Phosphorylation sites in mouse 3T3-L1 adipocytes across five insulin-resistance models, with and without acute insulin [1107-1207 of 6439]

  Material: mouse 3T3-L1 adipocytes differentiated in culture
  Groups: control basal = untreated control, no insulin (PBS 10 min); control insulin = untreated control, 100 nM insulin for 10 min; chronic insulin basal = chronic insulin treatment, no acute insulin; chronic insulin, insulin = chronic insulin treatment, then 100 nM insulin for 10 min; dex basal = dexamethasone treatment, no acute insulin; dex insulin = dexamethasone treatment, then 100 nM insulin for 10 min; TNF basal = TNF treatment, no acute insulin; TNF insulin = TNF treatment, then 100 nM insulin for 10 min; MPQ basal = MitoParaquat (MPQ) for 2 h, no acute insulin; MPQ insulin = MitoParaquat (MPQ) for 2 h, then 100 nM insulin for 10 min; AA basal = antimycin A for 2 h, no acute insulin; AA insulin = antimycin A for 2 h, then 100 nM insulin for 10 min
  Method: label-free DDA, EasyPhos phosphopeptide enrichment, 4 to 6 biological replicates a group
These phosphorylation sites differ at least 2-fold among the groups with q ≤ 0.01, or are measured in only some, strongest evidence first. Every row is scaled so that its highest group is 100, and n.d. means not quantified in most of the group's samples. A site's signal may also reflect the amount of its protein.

| symbol | site | accession | control basal | control insulin | chronic insulin basal | chronic insulin, insulin | dex basal | dex insulin | TNF basal | TNF insulin | MPQ basal | MPQ insulin | AA basal | AA insulin |
| --- | --- | --- | --- | --- | --- | --- | --- | --- | --- | --- | --- | --- | --- | --- |
| Acaca | S1217 | Q5SWU9 | 9 | 13 | 8 | 2 | 24 | 13 | 7 | 7 | 5 | 9 | 100 | 90 |
| Nfkb1 | S447 | P25799 | 47 | 46 | 39 | 44 | 26 | 29 | 94 | 100 | 44 | 42 | 41 | 43 |
| Irs1 | S1074 | P35569 | 88 | 78 | 32 | 29 | 34 | 30 | 79 | 76 | 100 | 90 | 97 | 90 |
| Trappc12 | S338 | Q8K2L8 | 28 | 95 | 21 | 50 | 24 | 83 | 22 | 66 | 20 | 100 | 28 | 66 |
| Stk11ip | S444 | Q3TAA7 | 8 | 100 | n.d. | 24 | 6 | 75 | n.d. | 71 | n.d. | 98 | n.d. | 57 |
| Mid1ip1 | S71 | Q9CQ20 | 27 | 81 | 42 | 57 | 10 | 37 | 30 | 74 | 24 | 100 | 29 | 74 |
| Ppp1r13l | S485 | Q5I1X5 | 37 | 31 | 100 | 99 | 39 | 34 | 47 | 39 | 37 | 33 | 35 | 30 |
| Palm | S112 | Q9Z0P4 | 53 | 18 | 100 | 35 | n.d. | n.d. | 44 | 10 | 70 | 18 | 69 | 28 |
| Sh3bp4 | S278 | Q921I6 | 100 | 33 | 33 | 24 | 36 | 18 | 35 | 21 | 76 | 33 | 72 | 44 |
| Parp9 | S42 | Q8CAS9 | n.d. | 57 | n.d. | n.d. | n.d. | 16 | n.d. | 100 | n.d. | 46 | n.d. | 25 |
| Huwe1 | S3922 and/or T3927 | Q7TMY8 | 44 | 95 | 31 | 31 | 42 | 100 | 27 | 50 | 38 | 84 | 37 | 72 |
| Tagln2 | S7 | Q9WVA4 | 12 | 15 | n.d. | n.d. | 8 | n.d. | 100 | 87 | 12 | 16 | 19 | 13 |
| Vamp3 | S48 | P63024 | 17 | 60 | 19 | 30 | 23 | 100 | 18 | 46 | 20 | 98 | 24 | 47 |
| Ppp1r3d | S54 | A2AJW4 | 100 | 94 | 79 | 75 | 32 | 21 | 50 | 44 | 99 | 80 | 87 | 75 |
| Pgm1 | S117 | Q9D0F9 | 76 | 27 | 100 | 85 | 35 | 19 | 29 | 18 | 57 | 23 | 47 | 24 |
| Tmf1 | S112 | B9EKI3 | 24 | 71 | 30 | 45 | 10 | 67 | 37 | 76 | 21 | 100 | 28 | 77 |
| Enah | S354 | Q03173 | 40 | n.d. | 76 | 65 | 9 | 12 | 100 | 71 | 53 | 15 | 47 | n.d. |
| Tgoln1 | S28 | Q62313 | 58 | 54 | 88 | 88 | 29 | 25 | 100 | 90 | 76 | 70 | 84 | 70 |
| Arfip2 | S72 | Q8K221 | n.d. | 58 | n.d. | n.d. | n.d. | 100 | 2 | 33 | n.d. | 69 | 2 | 37 |
| Ttc1 | S30 | Q91Z38 | n.d. | 73 | n.d. | 32 | n.d. | 62 | 20 | 61 | n.d. | 100 | 13 | 52 |
| Pikfyve | S329 | Q9Z1T6 | 22 | 100 | 16 | 82 | 3 | 52 | 23 | 85 | 12 | 77 | 30 | 73 |
| Map1a | S667 | Q9QYR6 | 55 | 45 | 92 | 100 | 26 | 23 | 57 | 53 | 63 | 56 | 64 | 55 |
| Ube2o | S893 | Q6ZPJ3 | 40 | 100 | 42 | 51 | 30 | 75 | 41 | 65 | 24 | 84 | 24 | 57 |
| Mta1 | S576 | Q8K4B0 | 47 | 49 | 33 | 24 | 16 | 25 | 88 | 100 | 42 | 38 | 42 | 42 |
| Sh3pxd2b | S551 | A2AAY5 | 64 | 52 | 47 | 65 | 22 | 23 | 92 | 100 | 56 | 48 | 42 | 40 |
| Tjp2 | S988 | Q9Z0U1 | 49 | 43 | 100 | 83 | 61 | 39 | 52 | 40 | 37 | 30 | 18 | 18 |
| Apbb2 | S330 | Q9DBR4 | 43 | 28 | 40 | 21 | 100 | 55 | 58 | 24 | 43 | 22 | 34 | 21 |
| Tbc1d4 | S604 | Q8BYJ6 | 59 | 22 | 65 | 31 | 100 | 32 | 25 | 12 | 48 | 17 | 35 | 16 |
| Znf608 | T480 | Q56A10 | 49 | 53 | 100 | 99 | 21 | 24 | 58 | 51 | 51 | 52 | 52 | 51 |
| Slc9a1 | T779 | Q61165 | 15 | 100 | n.d. | n.d. | n.d. | 53 | 9 | 62 | 7 | 87 | n.d. | 53 |
| Nfia | S310 | Q02780 | 95 | 24 | 88 | 61 | 68 | 21 | 72 | 21 | 100 | 23 | 80 | 30 |
| Cavin2 | S296 | Q63918 | 67 | 39 | 21 | 12 | 100 | 53 | 57 | 35 | 71 | 38 | 55 | 29 |
| Tomm22 | S15 | Q9CPQ3 | 38 | 40 | 34 | 41 | 100 | 99 | 58 | 65 | 23 | 27 | 18 | 18 |
| Khdrbs1 | S58 | Q60749 | 71 | 38 | 90 | 100 | 65 | 35 | 78 | 38 | 74 | 39 | 70 | 34 |
| Cdh11 | S714 | P55288 | 26 | 28 | 26 | 36 | 25 | 24 | 89 | 100 | 20 | 28 | 20 | 22 |
| Plekho2 | S395 | Q8K124 | 34 | 36 | 35 | 43 | 35 | 34 | 100 | 100 | 35 | 38 | 38 | 32 |
| Tnks1bp1 | S300 | P58871 | 57 | 46 | 72 | 86 | 22 | 22 | 100 | 85 | 72 | 63 | 55 | 48 |
| Nelfe | S51 | P19426 | 21 | 75 | 19 | 19 | 38 | 100 | 26 | 54 | 20 | 80 | 55 | 85 |
| Cdc42ep3 | S75 | Q9CQC5 | 46 | 76 | 38 | 63 | 17 | 27 | 75 | 100 | 37 | 84 | 56 | 75 |
| Srrm2 | S700 and/or S702 and/or S704 | Q8BTI8 | 52 | 46 | 19 | 13 | 100 | 80 | 28 | 19 | 58 | 51 | 67 | 64 |
| Fhip1b | S900 | Q3U2I3 | 100 | 28 | 77 | 64 | 22 | 12 | 60 | 36 | 76 | 32 | 33 | 8 |
| Nucb2 | S89 | P81117 | 77 | 59 | 79 | 93 | n.d. | 4 | 41 | 67 | 76 | 74 | 100 | 67 |
| Eif4ebp1 | T81 | Q60876 | 26 | 100 | 29 | 35 | 22 | 42 | 16 | 49 | 26 | 98 | 40 | 83 |
| Dtx3l | S9 | Q3UIR3 | 40 | 36 | 22 | 24 | 18 | 17 | 100 | 97 | 34 | 31 | 28 | 25 |
| Mtor | S2478 | Q9JLN9 | 29 | 100 | 18 | 29 | 23 | 84 | 23 | 82 | 24 | 72 | 30 | 64 |
| Map1a | S1580 | Q9QYR6 | 25 | 24 | 40 | 42 | 17 | 14 | 82 | 100 | 38 | 35 | 51 | 33 |
| Trafd1 | S278 | Q3UDK1 | 39 | 40 | 18 | 23 | 74 | 71 | 100 | 83 | 46 | 52 | 83 | 71 |
| Rps6 | S242 | P62754 | 23 | 100 | 1 | 50 | 12 | 86 | 13 | 24 | 8 | 56 | 7 | 74 |
| Ano8 | S665 | Q6PB70 | 25 | 100 | n.d. | 31 | n.d. | 48 | n.d. | 78 | 8 | 92 | n.d. | 63 |
| Spag9 | T217 | Q58A65 | 49 | 73 | 39 | 57 | 29 | 100 | 38 | 62 | 39 | 80 | 65 | 92 |
| Grb10 | T509 | Q60760 | 19 | 91 | 20 | 56 | n.d. | 72 | n.d. | 78 | 20 | 100 | 5 | 63 |
| Ptpn4 | S403 | Q9WU22 | 20 | 90 | 22 | 13 | 10 | 32 | 20 | 41 | 13 | 75 | 58 | 100 |
| Slc4a10 | S238 | Q5DTL9 | 73 | 30 | 39 | 21 | 100 | 66 | 61 | 46 | 62 | 25 | 96 | 60 |
| Slc1a3 | S512 | P56564 | 46 | 36 | 17 | 14 | 100 | 98 | 35 | 42 | 52 | 40 | 53 | 52 |
| Junb | S248 | P09450 | 20 | 19 | 31 | 32 | 25 | 15 | 100 | 68 | 14 | 21 | 14 | 16 |
| Ptdss2 | S16 | Q9Z1X2 | 100 | 77 | 24 | 19 | 15 | 26 | 40 | 44 | 68 | 57 | 67 | 88 |
| Synpo | T215 | Q8CC35 | 44 | 26 | 59 | 46 | 8 | 5 | 76 | 100 | 49 | 37 | 42 | 33 |
| Dnaja1 | S335 | P63037 | 34 | 35 | 87 | 100 | 27 | 31 | 43 | 42 | 33 | 34 | 31 | 30 |
| Pikfyve | S1548 | Q9Z1T6 | 100 | 90 | 53 | 54 | 16 | 19 | 46 | 64 | 72 | 79 | 66 | 74 |
| Sema4b | S816 | Q62179 | 16 | 94 | 18 | 66 | n.d. | 37 | 17 | 83 | n.d. | 100 | n.d. | 69 |
| Phrf1 | S919 | A6H619 | 11 | 4 | 5 | 3 | 100 | 12 | 10 | 6 | 10 | 9 | 8 | 4 |
| Sik2 | S587 | Q8CFH6 | 100 | 56 | 41 | 30 | 90 | 60 | 53 | 36 | 96 | 60 | 59 | 48 |
| Abi2 | S221 | P62484 | 22 | 24 | 32 | 36 | 11 | 12 | 71 | 100 | 28 | 38 | 25 | 43 |
| Acin1 | S710 | Q9JIX8 | 35 | 69 | 25 | 28 | 66 | 100 | 36 | 61 | 31 | 84 | 31 | 66 |
| Trarg1 | S85 | Q8C838 | 87 | 63 | 100 | 98 | 37 | 28 | 37 | 33 | 100 | 72 | 88 | 69 |
| Rapgef1 | S326 | Q3UHC1 | 34 | 40 | 13 | 11 | 82 | 78 | 44 | 44 | 26 | 33 | 100 | 95 |
| Srrm1 | S550 | Q52KI8 | 50 | 40 | 40 | 30 | 100 | 77 | 23 | 12 | 61 | 42 | 59 | 69 |
| Septin9 | T143 | Q80UG5 | 60 | 48 | 59 | 70 | 26 | 40 | 100 | 74 | 57 | 57 | 52 | 49 |
| Trim25 | S404 | Q61510 | 49 | 100 | 29 | n.d. | 5 | n.d. | 49 | 88 | 30 | 70 | 25 | 55 |
| Ablim1 | S738 | Q8K4G5 | 86 | 77 | 96 | 90 | 31 | 29 | 100 | 86 | 79 | 79 | 81 | 67 |
| Gigyf1 | S863 | Q99MR1 | 27 | 31 | 18 | 9 | 100 | 82 | 28 | n.d. | n.d. | 30 | 70 | 64 |
| Irs2 | Y970 | P81122 | 13 | 100 | 15 | 52 | 14 | 58 | 19 | 38 | 13 | 91 | 10 | 71 |
| Klf13 | S163 | Q9JJZ6 | 36 | 31 | 59 | 62 | 100 | 85 | 60 | 50 | 37 | 36 | 38 | 32 |
| Rbsn | S225 | Q80Y56 | 74 | 26 | 100 | 20 | 66 | 29 | 74 | 29 | 84 | 30 | 61 | 28 |
| Enah | T721 | Q03173 | 40 | 28 | 59 | 100 | 11 | 27 | 97 | 82 | 47 | 48 | 49 | 40 |
| Mef2a | T480 | Q60929 | 13 | 36 | n.d. | 11 | 62 | 100 | 9 | 14 | 11 | 30 | n.d. | 14 |
| Amotl1 | S816 | Q9D4H4 | 37 | 18 | 25 | 16 | 100 | 64 | 32 | 19 | 45 | 25 | 49 | 30 |
| Abcf1 | S103 | Q6P542 | 100 | 22 | 69 | 24 | 46 | 21 | 65 | 21 | 87 | 18 | 61 | 29 |
| Zbtb21 | S439 | E9Q444 | n.d. | 89 | 16 | 62 | n.d. | 100 | n.d. | 89 | 21 | 86 | n.d. | 65 |
| Jcad | S954 | Q5DTX6 | 30 | 29 | 84 | 100 | 42 | 39 | 37 | 32 | 36 | 35 | 35 | 31 |
| Entr1 | S241 and/or S245 | A2AIW0 | 36 | 56 | 28 | 41 | 78 | 100 | 41 | 56 | 41 | 69 | 47 | 51 |
| Setd1a | T1174 | E9PYH6 | n.d. | 100 | n.d. | 23 | n.d. | 91 | n.d. | 62 | n.d. | 97 | 12 | 55 |
| Zfp36l2 | S147 | P23949 | n.d. | 39 | 33 | 100 | 11 | 46 | 22 | 59 | 10 | 34 | 11 | 32 |
| Apc | S2533 and/or S2535 | Q61315 | 47 | 24 | 100 | 91 | 28 | 16 | 58 | 44 | 52 | 37 | 37 | 23 |
| Tns1 | S930 | E9Q0S6 | 15 | n.d. | n.d. | n.d. | 100 | 95 | n.d. | n.d. | n.d. | 17 | 52 | 40 |
| Atxn2l | S109 | Q7TQH0 | 35 | 62 | 92 | 100 | 38 | 59 | 68 | 73 | 31 | 55 | 35 | 43 |
| Mrgbp | S191 | Q9DAT2 | 72 | 19 | 100 | 45 | 77 | 27 | 95 | 29 | 87 | 26 | 68 | 25 |
| Pnn | S698 | O35691 | 15 | 80 | 11 | n.d. | 22 | 74 | 24 | 69 | 18 | 100 | 16 | 63 |
| Fcho2 | T491 | Q3UQN2 | 60 | 50 | 88 | 63 | 99 | 100 | 10 | 38 | 43 | 42 | 33 | 41 |
| Etv3 | S245 and/or S250 | Q8R4Z4 | n.d. | 64 | 18 | 59 | n.d. | 100 | n.d. | 46 | n.d. | 63 | n.d. | 37 |
| Lamb1 | S1666 | P02469 | 87 | 72 | 100 | 96 | n.d. | 19 | 64 | 55 | 80 | 76 | 93 | 78 |
| Abi1 | S240 | Q8CBW3 | 11 | 81 | 8 | 79 | 7 | 74 | n.d. | 43 | n.d. | 100 | n.d. | 56 |
| Vipas39 | S119 | Q8BGQ1 | 32 | 38 | 26 | 22 | 77 | 56 | 24 | 31 | 25 | 28 | 100 | 86 |
| Slc4a4 | S256 | O88343 | 55 | 12 | 12 | 5 | 100 | 30 | 29 | n.d. | 60 | 12 | 32 | 66 |
| Cavin2 | S390 | Q63918 | 37 | 22 | 17 | 10 | 100 | 55 | 33 | 13 | 42 | 23 | 53 | 35 |
| Tom1 | S160 and/or T164 | O88746 | 25 | 86 | 31 | 19 | 17 | 100 | 22 | 45 | 26 | 95 | 23 | 49 |
| Epb41l3 | S804 | Q9WV92 | 48 | 52 | 56 | 56 | 34 | 34 | 100 | 99 | 38 | 42 | 37 | 40 |
| Slain2 | S392 | Q8CI08 | 66 | 25 | 72 | 43 | 85 | 36 | 75 | 35 | 100 | 38 | 52 | 22 |
| Spp1 | S162 | P10923 | 18 | 33 | 32 | 37 | 3 | 2 | 100 | 89 | 16 | 28 | 12 | 20 |
| Trak1 | S716 | Q6PD31 | 53 | 34 | 92 | 30 | 100 | 69 | 26 | n.d. | 72 | 39 | 33 | 22 |
| Hivep1 | S1721 | Q03172 | 39 | 39 | 27 | 27 | 40 | 35 | 100 | 92 | 42 | 41 | 45 | 40 |